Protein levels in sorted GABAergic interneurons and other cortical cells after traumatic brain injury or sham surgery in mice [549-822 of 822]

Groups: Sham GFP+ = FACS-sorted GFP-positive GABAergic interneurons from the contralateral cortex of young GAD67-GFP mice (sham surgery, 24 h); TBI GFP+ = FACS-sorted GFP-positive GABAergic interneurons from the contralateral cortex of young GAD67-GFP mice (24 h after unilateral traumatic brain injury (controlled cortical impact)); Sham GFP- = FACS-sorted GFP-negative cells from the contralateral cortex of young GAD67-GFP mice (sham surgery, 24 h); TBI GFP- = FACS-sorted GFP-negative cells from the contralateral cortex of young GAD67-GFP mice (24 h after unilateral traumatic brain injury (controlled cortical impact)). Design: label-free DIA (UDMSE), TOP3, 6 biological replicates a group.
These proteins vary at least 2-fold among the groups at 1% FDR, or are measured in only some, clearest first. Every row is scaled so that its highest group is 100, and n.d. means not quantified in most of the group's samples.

| gene | name | Sham GFP+ | TBI GFP+ | Sham GFP- | TBI GFP- |
| --- | --- | --- | --- | --- | --- |
| Rab13 | Ras-related protein Rab-13 | 81 | 100 | 44 | 47 |
| Slc25a18 | Mitochondrial glutamate carrier 2 | 32 | 68 | 95 | 100 |
| Ppfia2 | Liprin-alpha-2 | 100 | 92 | 38 | 48 |
| Cpne3 | Copine-3 | 63 | 36 | 95 | 100 |
| Uba5 | Ubiquitin-like modifier-activating enzyme 5 | 46 | 38 | 84 | 100 |
| Ybx3 | Y-box-binding protein 3 | 60 | 50 | 92 | 100 |
| Mpi | Mannose-6-phosphate isomerase | 36 | 34 | 100 | 93 |
| Slc25a11 | Mitochondrial 2-oxoglutarate/malate carrier protein | 54 | 47 | 96 | 100 |
| Eml6 | Echinoderm microtubule-associated protein-like 6 | 54 | 100 | 31 | 28 |
| Osbp | Oxysterol-binding protein 1 | 27 | n.d. | 100 | 70 |
| Clip1 | CAP-Gly domain-containing linker protein 1 | 46 | 48 | 100 | 99 |
| Chmp4b | Charged multivesicular body protein 4b | 47 | 48 | 100 | 94 |
| Erc1 | ELKS/Rab6-interacting/CAST family member 1 | 45 | 100 | 65 | 28 |
| Col12a1 | Collagen alpha-1(XII) chain | 40 | 41 | 100 | 97 |
| Asap1 | Arf-GAP with SH3 domain, ANK repeat and PH domain-containing protein 1 | 100 | 80 | 36 | 32 |
| Rbm14 | RNA-binding protein 14 | 91 | 100 | 47 | 55 |
| Fnbp1l | Formin-binding protein 1-like | 100 | 98 | 48 | 32 |
| Fbxw10 | F-box/WD repeat-containing protein 10 | 100 | 70 | 37 | 35 |
| Vta1 | Vacuolar protein sorting-associated protein VTA1 homolog | 100 | 98 | 46 | 58 |
| Sdf2l1 | Stromal cell-derived factor 2-like protein 1 | 53 | 44 | 100 | 97 |
| Aftph | Aftiphilin | 100 | 86 | 31 | 26 |
| Nherf2 | Na(+)/H(+) exchange regulatory cofactor NHE-RF2 | 32 | n.d. | 95 | 100 |
| Lyz1 | Lysozyme C-1 | 100 | 98 | 32 | 36 |
| Fbxo2 | F-box only protein 2 | 44 | 48 | 100 | 75 |
| Ndufa8 | NADH dehydrogenase [ubiquinone] 1 alpha subcomplex subunit 8 | 88 | 100 | 35 | 37 |
| Abhd12 | Lysophosphatidylserine lipase ABHD12 | 47 | 42 | 82 | 100 |
| Obscn | Obscurin | 51 | 46 | 100 | 81 |
| Gnpda1 | Glucosamine-6-phosphate deaminase 1 | 50 | 50 | 92 | 100 |
| Echdc1 | Ethylmalonyl-CoA decarboxylase | 48 | 53 | 91 | 100 |
| Pls3 | Plastin-3 | 45 | 65 | 100 | 82 |
| Psmb5 | Proteasome subunit beta type-5 | 100 | 90 | 54 | 45 |
| Irf2bp2 | Interferon regulatory factor 2-binding protein 2 | 51 | 46 | 100 | 97 |
| Ywhah | 14-3-3 protein eta | 46 | 45 | 100 | 93 |
| Tor1b | Torsin-1B | 59 | 47 | 94 | 100 |
| Lgmn | Legumain | 30 | 30 | 76 | 100 |
| Iars2 | Isoleucine--tRNA ligase, mitochondrial | 47 | 47 | 100 | 95 |
| Srpk2 | SRSF protein kinase 2 | 100 | 83 | 45 | 42 |
| Cep250 | Centrosome-associated protein CEP250 | 34 | 56 | 100 | 85 |
| Tmed2 | Transmembrane emp24 domain-containing protein 2 | 44 | 40 | 81 | 100 |
| Prpf40b | Pre-mRNA-processing factor 40 homolog B | 67 | 100 | 33 | 48 |
| Rhoa | Transforming protein RhoA | 40 | 42 | 100 | 86 |
| Tm9sf2 | Transmembrane 9 superfamily member 2 | 43 | 44 | 100 | 98 |
| Triobp | TRIO and F-actin-binding protein | 32 | 36 | 100 | 79 |
| Urb1 | Nucleolar pre-ribosomal-associated protein 1 | 31 | 29 | 100 | 51 |
| Sash1 | SAM and SH3 domain-containing protein 1 | 49 | 37 | 76 | 100 |
| Gatd3 | Glutamine amidotransferase-like class 1 domain-containing protein 3, mitochondrial | 49 | 58 | 100 | 96 |
| Epdr1 | Mammalian ependymin-related protein 1 | 50 | 48 | 100 | 99 |
| Kif3a | Kinesin-like protein KIF3A | 35 | 40 | 100 | 65 |
| Tm9sf4 | Transmembrane 9 superfamily member 4 | 69 | 34 | 100 | 98 |
| Cab39 | Calcium-binding protein 39 | 26 | 25 | 98 | 100 |
| Nln | Neurolysin, mitochondrial | 36 | 31 | 55 | 100 |
| Plxna3 | Plexin-A3 | 100 | 97 | 49 | 41 |
| Nefh | Neurofilament heavy polypeptide | 39 | 32 | 73 | 100 |
| Arhgap17 | Rho GTPase-activating protein 17 | 31 | n.d. | 100 | 97 |
| Rock1 | Rho-associated protein kinase 1 | 100 | 89 | 27 | 36 |
| Cep135 | Centrosomal protein of 135 kDa | 90 | 100 | 36 | 44 |
| Sema3f | Semaphorin-3F | 55 | 100 | 34 | 33 |
| Serpinb1a | Leukocyte elastase inhibitor A | 100 | 91 | 36 | 44 |
| Tjp1 | Tight junction protein 1 | 41 | 47 | 92 | 100 |
| Atg2b | Autophagy-related protein 2 homolog B | 33 | 33 | 86 | 100 |
| Csrp1 | Cysteine and glycine-rich protein 1 | 100 | 97 | 46 | 37 |
| Uvssa | UV-stimulated scaffold protein A | 40 | 37 | 100 | 89 |
| Cavin2 | Caveolae-associated protein 2 | 38 | n.d. | 100 | 100 |
| Cep170 | Centrosomal protein of 170 kDa | 94 | 100 | 47 | 49 |
| Gap43 | Neuromodulin | 74 | 100 | 43 | 49 |
| Atp4a | Potassium-transporting ATPase alpha chain 1 | 42 | 52 | 100 | 86 |
| Rab4b | Ras-related protein Rab-4B | 53 | 50 | 100 | 100 |
| Snrpe | Small nuclear ribonucleoprotein E | 100 | 82 | 45 | 42 |
| Myo1e | Unconventional myosin-Ie | 41 | 35 | 86 | 100 |
| Eif2s2 | Eukaryotic translation initiation factor 2 subunit 2 | 47 | 38 | 59 | 100 |
| Erp44 | Endoplasmic reticulum resident protein 44 | 100 | 100 | 37 | 42 |
| Mns1 | Meiosis-specific nuclear structural protein 1 | 49 | 38 | 92 | 100 |
| Vps26c | Vacuolar protein sorting-associated protein 26C | 45 | 38 | 82 | 100 |
| Exosc8 | Exosome complex component RRP43 | 68 | 100 | 38 | 36 |
| Ppp2r1b | Serine/threonine-protein phosphatase 2A 65 kDa regulatory subunit A beta isoform | 46 | 41 | 87 | 100 |
| Atl3 | Atlastin-3 | 57 | 50 | 90 | 100 |
| Gdpd1 | Lysophospholipase D GDPD1 | 100 | 98 | 46 | 50 |
| Ppid | Peptidyl-prolyl cis-trans isomerase D | 96 | 100 | 53 | 50 |
| Pspc1 | Paraspeckle component 1 | 91 | 100 | 53 | 48 |
| H2bc1 | Histone H2B type 1-A | 95 | 100 | 63 | 47 |
| Rab8b | Ras-related protein Rab-8B | 49 | 46 | 100 | 85 |
| Anxa7 | Annexin A7 | 29 | 36 | 93 | 100 |
| Ak3 | GTP:AMP phosphotransferase AK3, mitochondrial | 46 | 61 | 93 | 100 |
| Rap2a | Ras-related protein Rap-2a | 45 | 58 | 88 | 100 |
| Prmt1 | Protein arginine N-methyltransferase 1 | 100 | 90 | 49 | 56 |
| Actn3 | Alpha-actinin-3 | 100 | 95 | 39 | 46 |
| Acap2 | Arf-GAP with coiled-coil, ANK repeat and PH domain-containing protein 2 | 58 | 100 | 35 | 34 |
| Mapk14 | Mitogen-activated protein kinase 14 | 38 | n.d. | 92 | 100 |
| Ubqln1 | Ubiquilin-1 | 48 | n.d. | 79 | 100 |
| Itgax | Integrin alpha-X | 33 | n.d. | 100 | 100 |
| Rab6a | Ras-related protein Rab-6A | 100 | 91 | 45 | 41 |
| Ppm1l | Protein phosphatase 1L | 98 | 100 | 47 | 48 |
| Tia1 | Cytotoxic granule associated RNA binding protein TIA1 | 94 | 100 | 40 | 42 |
| Ermp1 | Endoplasmic reticulum metallopeptidase 1 | 97 | 100 | 49 | 56 |
| Commd3 | COMM domain-containing protein 3 | 40 | n.d. | 100 | 94 |
| Hspa4l | Heat shock 70 kDa protein 4L | 72 | 100 | 41 | 59 |
| Aprt | Adenine phosphoribosyltransferase | 39 | 39 | 78 | 100 |
| Cep290 | Centrosomal protein of 290 kDa | 51 | 33 | 100 | 90 |
| Psmb8 | Proteasome subunit beta type-8 | 42 | 42 | 100 | 100 |
| Hmgb1 | High mobility group protein B1 | 94 | 100 | 41 | 45 |
| Rpl18a | Large ribosomal subunit protein eL20 | 84 | 100 | 50 | 50 |
| Hmgb2 | High mobility group protein B2 | 100 | 88 | 46 | 46 |
| Naip6 | Baculoviral IAP repeat-containing protein 1f | 44 | 44 | 100 | 56 |
| Mob1b | MOB kinase activator 1B | 51 | 46 | 76 | 100 |
| S100a9 | Protein S100-A9 | n.d. | n.d. | 33 | 100 |
| S100a13 | Protein S100-A13 | 93 | 100 | 35 | 42 |
| Sgta | Small glutamine-rich tetratricopeptide repeat-containing protein alpha | 100 | 96 | 66 | 48 |
| Nudt16 | U8 snoRNA-decapping enzyme | 44 | n.d. | 99 | 100 |
| Tpi1 | Triosephosphate isomerase | 44 | 55 | 100 | 82 |
| Atp5mg | ATP synthase F(0) complex subunit g, mitochondrial | 100 | 93 | 50 | 59 |
| Smarcad1 | SWI/SNF-related matrix-associated actin-dependent regulator of chromatin subfamily A containing DEAD/H box 1 | 67 | 100 | 38 | 39 |
| Parvb | Beta-parvin | 46 | 47 | 92 | 100 |
| Dnmt3a | DNA (cytosine-5)-methyltransferase 3A | 86 | 100 | 45 | 50 |
| Ehmt1 | Histone-lysine N-methyltransferase EHMT1 | 100 | 95 | 52 | 50 |
| Dnmt1 | DNA (cytosine-5)-methyltransferase 1 | 100 | 91 | 50 | 45 |
| Sun2 | SUN domain-containing protein 2 | 100 | 87 | 33 | 44 |
| Smarca4 | SWI/SNF-related matrix-associated actin-dependent regulator of chromatin subfamily A member 4 | 100 | 94 | 54 | 50 |
| Rras | Ras-related protein R-Ras | 40 | 53 | 100 | 99 |
| Cul5 | Cullin-5 | 99 | 100 | 48 | 53 |
| Plbd2 | Putative phospholipase B-like 2 | 43 | 54 | 100 | 93 |
| Apbb1ip | Amyloid beta A4 precursor protein-binding family B member 1-interacting protein | 90 | 100 | 37 | 43 |
| Spcs2 | Signal peptidase complex subunit 2 | 54 | 48 | 100 | 92 |
| Npepps | Puromycin-sensitive aminopeptidase | 80 | 100 | 49 | 53 |
| Rev3l | DNA polymerase zeta catalytic subunit | 43 | 46 | 97 | 100 |
| Dync1h1 | Cytoplasmic dynein 1 heavy chain 1 | 46 | 42 | 98 | 100 |
| Lig1 | DNA ligase 1 | 100 | 100 | 56 | 43 |
| Kctd8 | BTB/POZ domain-containing protein KCTD8 | n.d. | 40 | 100 | 62 |
| Dhrs7 | Dehydrogenase/reductase SDR family member 7 | 41 | 42 | 100 | 85 |
| Gstm5 | Glutathione S-transferase Mu 5 | 45 | 51 | 100 | 84 |
| Gsk3b | Glycogen synthase kinase-3 beta | 100 | 91 | 56 | 43 |
| Slc12a9 | Solute carrier family 12 member 9 | 42 | 51 | 100 | 98 |
| Ltf | Lactotransferrin | n.d. | n.d. | 44 | 100 |
| Eif1 | Eukaryotic translation initiation factor 1 | 98 | 100 | 48 | 41 |
| Prp4k | Serine/threonine-protein kinase PRP4 homolog | 71 | 100 | 44 | 48 |
| Ftl1 | Ferritin light chain 1 | 100 | 84 | 35 | 66 |
| Itgam | Integrin alpha-M | 50 | 54 | 97 | 100 |
| Tcof1 | Treacle protein | 42 | 44 | 100 | 85 |
| Synm | Synemin | 70 | 100 | 38 | 34 |
| Bsn | Protein bassoon | 61 | 100 | 44 | 38 |
| Tmed10 | Transmembrane emp24 domain-containing protein 10 | 47 | 50 | 100 | 86 |
| Scamp3 | Secretory carrier-associated membrane protein 3 | 40 | 50 | 94 | 100 |
| Ctps1 | CTP synthase 1 | 100 | 85 | 46 | 51 |
| Snap25 | Synaptosomal-associated protein 25 | 100 | 100 | 35 | 58 |
| Fsip2 | Fibrous sheath-interacting protein 2 | 60 | 46 | 100 | 80 |
| Prkar2b | cAMP-dependent protein kinase type II-beta regulatory subunit | 100 | 91 | 57 | 46 |
| Git2 | ARF GTPase-activating protein GIT2 | 49 | 37 | 100 | 92 |
| Lbr | Delta(14)-sterol reductase LBR | 47 | 49 | 81 | 100 |
| Cfap20 | Cilia- and flagella-associated protein 20 | 100 | 96 | 44 | 58 |
| Celsr3 | Cadherin EGF LAG seven-pass G-type receptor 3 | 39 | 40 | 100 | 70 |
| Stk4 | Serine/threonine-protein kinase 4 | 63 | 43 | 95 | 100 |
| Rnf17 | RING finger protein 17 | 43 | n.d. | 100 | 95 |
| Hat1 | Histone acetyltransferase type B catalytic subunit | 100 | 78 | 63 | 45 |
| Apob | Apolipoprotein B-100 | 46 | 42 | 100 | 76 |
| Ppa1 | Inorganic pyrophosphatase | 100 | 94 | 45 | 51 |
| Ncbp3 | Nuclear cap-binding protein subunit 3 | 69 | 48 | 97 | 100 |
| Gpm6a | Neuronal membrane glycoprotein M6-a | 100 | 95 | 50 | 61 |
| Ggct | Gamma-glutamylcyclotransferase | 37 | 49 | 100 | 85 |
| Vps13c | Intermembrane lipid transfer protein VPS13C | 53 | 35 | 68 | 100 |
| Adgb | Androglobin | 83 | 100 | 42 | 46 |
| Fech | Ferrochelatase, mitochondrial | 57 | 47 | 100 | 91 |
| Ptbp2 | Polypyrimidine tract-binding protein 2 | 100 | 89 | 48 | 55 |
| Ap1s1 | AP-1 complex subunit sigma-1A | 100 | 93 | 51 | 47 |
| Gm2a | Ganglioside GM2 activator | 76 | 100 | 41 | 39 |
| Cpd | Carboxypeptidase D | 100 | 95 | 42 | 38 |
| Camk2b | Calcium/calmodulin-dependent protein kinase type II subunit beta | 100 | 86 | 47 | 45 |
| Fam120c | Constitutive coactivator of PPAR-gamma-like protein 2 | 94 | 100 | 43 | 46 |
| Sar1a | Small COPII coat GTPase SAR1A | 99 | 100 | 50 | 56 |
| Colgalt1 | Procollagen galactosyltransferase 1 | 46 | 44 | 100 | 97 |
| Cdk1 | Cyclin-dependent kinase 1 | 100 | 89 | 37 | 52 |
| Arfgef3 | Brefeldin A-inhibited guanine nucleotide-exchange protein 3 | 69 | 100 | 53 | 45 |
| Dnah12 | Dynein axonemal heavy chain 12 | 72 | 100 | 47 | 54 |
| Galnt2 | Polypeptide N-acetylgalactosaminyltransferase 2 | 100 | 92 | 46 | 49 |
| Rtn3 | Reticulon-3 | 100 | 94 | 50 | 52 |
| Bltp1 | Bridge-like lipid transfer protein family member 1 | 46 | 54 | 100 | 86 |
| Ctsh | Pro-cathepsin H | 100 | 93 | 51 | 47 |
| Bzw2 | eIF5-mimic protein 1 | 100 | 95 | 63 | 47 |
| Hs1bp3 | HCLS1-binding protein 3 | 63 | 43 | 99 | 100 |
| Vat1 | Synaptic vesicle membrane protein VAT-1 homolog | 44 | 48 | 91 | 100 |
| Gnat2 | Guanine nucleotide-binding protein G(t) subunit alpha-2 | 51 | 100 | 37 | 38 |
| Tor1aip1 | Torsin-1A-interacting protein 1 | 40 | 53 | 95 | 100 |
| Tppp | Tubulin polymerization-promoting protein | 50 | 50 | 94 | 100 |
| Dnajb7 | DnaJ homolog subfamily B member 7 | 97 | 100 | 49 | 55 |
| Cfap58 | Cilia- and flagella-associated protein 58 | 58 | 48 | 100 | 87 |
| Smc2 | Structural maintenance of chromosomes protein 2 | 37 | 46 | 95 | 100 |
| Snca | Alpha-synuclein | 97 | 100 | 44 | 57 |
| Ensa | Alpha-endosulfine | 41 | 55 | 100 | 71 |
| Vsnl1 | Visinin-like protein 1 | 80 | 100 | 50 | 50 |
| Fbxo7 | F-box only protein 7 | 100 | 89 | 63 | 45 |
| Dsp | Desmoplakin | 83 | 100 | 45 | 40 |
| Drap1 | Dr1-associated corepressor | 81 | 100 | 63 | 49 |
| Cdk5rap3 | CDK5 regulatory subunit-associated protein 3 | 45 | 82 | 100 | 98 |
| Drc7 | Dynein regulatory complex subunit 7 | 96 | 100 | 44 | 52 |
| Atp5mk | ATP synthase F(0) complex subunit k, mitochondrial | 100 | 87 | 45 | 62 |
| Stom | Stomatin | 44 | n.d. | 100 | 100 |
| Maob | Amine oxidase [flavin-containing] B | n.d. | 39 | 80 | 100 |
| Tceal5 | Transcription elongation factor A protein-like 5 | 96 | 100 | 41 | 44 |
| Ube2j1 | Ubiquitin-conjugating enzyme E2 J1 | 48 | n.d. | 100 | 96 |
| Ctnnb1 | Catenin beta-1 | 44 | 55 | 100 | 89 |
| Aqp4 | Aquaporin-4 | n.d. | 49 | 99 | 100 |
| Ryr2 | Ryanodine receptor 2 | 100 | 93 | 47 | 49 |
| Lrrc59 | Leucine-rich repeat-containing protein 59 | 81 | 100 | 45 | 52 |
| P4ha1 | Prolyl 4-hydroxylase subunit alpha-1 | 41 | 43 | 100 | 86 |
| Sox10 | Transcription factor SOX-10 | 92 | 100 | 42 | 39 |
| Cdca7l | Cell division cycle-associated 7-like protein | 88 | 100 | 42 | 41 |
| Ddx3y | ATP-dependent RNA helicase DDX3Y | n.d. | 100 | 42 | 73 |
| Chd1 | Chromodomain-helicase-DNA-binding protein 1 | 67 | 100 | 44 | 46 |
| Rpl23 | Large ribosomal subunit protein uL14 | 87 | 100 | 57 | 48 |
| Myh6 | Myosin-6 | 100 | 80 | 48 | 43 |
| Arfgef2 | Brefeldin A-inhibited guanine nucleotide-exchange protein 2 | 68 | 49 | 100 | 94 |
| Tbca | Tubulin-specific chaperone A | 100 | 91 | 39 | 49 |
| Pnn | Pinin | 98 | 100 | 43 | 44 |
| Ift81 | Intraflagellar transport protein 81 homolog | 51 | 100 | 46 | 42 |
| Ctsb | Cathepsin B | 45 | 47 | 91 | 100 |
| Gpt2 | Alanine aminotransferase 2 | 98 | 100 | 48 | 56 |
| Pfdn6 | Prefoldin subunit 6 | 100 | 99 | 47 | 50 |
| Shroom4 | Protein Shroom4 | 100 | 88 | 49 | 46 |
| Atxn2l | Ataxin-2-like protein | 50 | 49 | 71 | 100 |
| Bub3 | Mitotic checkpoint protein BUB3 | 86 | 100 | 49 | 46 |
| Myh4 | Myosin-4 | 100 | 92 | 42 | 63 |
| Crot | Peroxisomal carnitine O-octanoyltransferase | 49 | 51 | 100 | 97 |
| Ddrgk1 | DDRGK domain-containing protein 1 | 50 | 67 | 69 | 100 |
| Ep400 | E1A-binding protein p400 | 53 | 48 | 100 | 85 |
| Hdhd2 | Haloacid dehalogenase-like hydrolase domain-containing protein 2 | 79 | 100 | 47 | 48 |
| Smc4 | Structural maintenance of chromosomes protein 4 | 84 | 100 | 42 | 44 |
| Gstm3 | Glutathione S-transferase Mu 3 | 45 | 43 | 74 | 100 |
| Ngp | Neutrophilic granule protein | n.d. | n.d. | 49 | 100 |
| Srgap1 | SLIT-ROBO Rho GTPase-activating protein 1 | 61 | 100 | 49 | 48 |
| Slc9c1 | Solute carrier family 9 member C1 | 100 | 96 | 43 | 52 |
| Camp | Cathelicidin antimicrobial peptide | n.d. | n.d. | 46 | 100 |
| Psmb3 | Proteasome subunit beta type-3 | 86 | 100 | 44 | 61 |
| Ctsa | Lysosomal protective protein | 53 | 45 | 94 | 100 |
| Cad | Multifunctional protein CAD | 47 | 48 | 100 | 96 |
| Mrpl12 | Large ribosomal subunit protein bL12m | 97 | 100 | 69 | 50 |
| Cntln | Centlein | 47 | 54 | 100 | 88 |
| Tpd52l2 | Tumor protein D54 | 45 | 83 | 100 | 94 |
| Rsl1d1 | Ribosomal L1 domain-containing protein 1 | 52 | 48 | 88 | 100 |
| Prc1 | Protein regulator of cytokinesis 1 | 100 | 88 | 47 | 51 |
| Mis18bp1 | Mis18-binding protein 1 | 52 | 50 | 100 | 97 |
| Lpcat3 | Lysophospholipid acyltransferase 5 | 49 | 53 | 100 | 89 |
| Igsf10 | Immunoglobulin superfamily member 10 | 49 | 59 | 100 | 83 |
| Dusp3 | Dual specificity protein phosphatase 3 | 48 | 46 | 100 | 91 |
| Atp6v1f | V-type proton ATPase subunit F | 100 | 96 | 48 | 98 |
| Col6a5 | Collagen alpha-5(VI) chain | 100 | 96 | 54 | 47 |
| Carhsp1 | Calcium-regulated heat stable protein 1 | 100 | 99 | 72 | 50 |
| Huwe1 | E3 ubiquitin-protein ligase HUWE1 | 48 | 48 | 100 | 92 |
| Myh7 | Myosin-7 | 100 | 81 | 49 | 58 |
| Dkc1 | H/ACA ribonucleoprotein complex subunit DKC1 | 53 | 50 | 100 | 66 |
| Pym1 | Partner of Y14 and mago | 80 | 100 | 51 | 50 |
| Chil3 | Chitinase-like protein 3 | n.d. | n.d. | 59 | 100 |
| Tgm2 | Protein-glutamine gamma-glutamyltransferase 2 | n.d. | n.d. | 71 | 100 |
| Daam1 | Disheveled-associated activator of morphogenesis 1 | 100 | 85 | n.d. | 44 |
| Wasf2 | Actin-binding protein WASF2 | n.d. | n.d. | 100 | 92 |
| Daam2 | Disheveled-associated activator of morphogenesis 2 | 100 | 85 | n.d. | n.d. |
| Capg | Macrophage-capping protein | n.d. | n.d. | 70 | 100 |
| Ptgs1 | Prostaglandin G/H synthase 1 | n.d. | n.d. | 96 | 100 |
| Sparc | SPARC | n.d. | n.d. | 100 | 81 |
| Ank1 | Ankyrin-1 | n.d. | n.d. | 79 | 100 |
| B2m | Beta-2-microglobulin | n.d. | n.d. | 100 | 75 |
| Fcer1g | High affinity immunoglobulin epsilon receptor subunit gamma | n.d. | n.d. | 80 | 100 |
| P2ry12 | P2Y purinoceptor 12 | n.d. | n.d. | 100 | 79 |
| F11r | Junctional adhesion molecule A | n.d. | n.d. | 90 | 100 |
| Phyhd1 | Phytanoyl-CoA dioxygenase domain-containing protein 1 | n.d. | n.d. | 100 | 86 |
| Blvrb | Flavin reductase (NADPH) | n.d. | n.d. | 92 | 100 |
| Sting1 | Stimulator of interferon genes protein | n.d. | n.d. | 97 | 100 |
| Lgals9 | Galectin-9 | n.d. | n.d. | 98 | 100 |
| Eif1b | Eukaryotic translation initiation factor 1b | n.d. | n.d. | 100 | 96 |
| Pon3 | Serum paraoxonase/lactonase 3 | n.d. | n.d. | 95 | 100 |
| Hbz | Hemoglobin subunit zeta | n.d. | n.d. | 96 | 100 |
| Bin2 | Bridging integrator 2 | n.d. | n.d. | 100 | 96 |
| Phf6 | PHD finger protein 6 | 100 | 99 | n.d. | n.d. |
| Pld4 | 5'-3' exonuclease PLD4 | n.d. | n.d. | 100 | 100 |
| Tnn | Tenascin-N | n.d. | n.d. | 100 | 100 |
| Uba52 | Ubiquitin-ribosomal protein eL40 fusion protein | n.d. | n.d. | 100 | n.d. |
| Rhob | Rho-related GTP-binding protein RhoB | n.d. | n.d. | n.d. | 100 |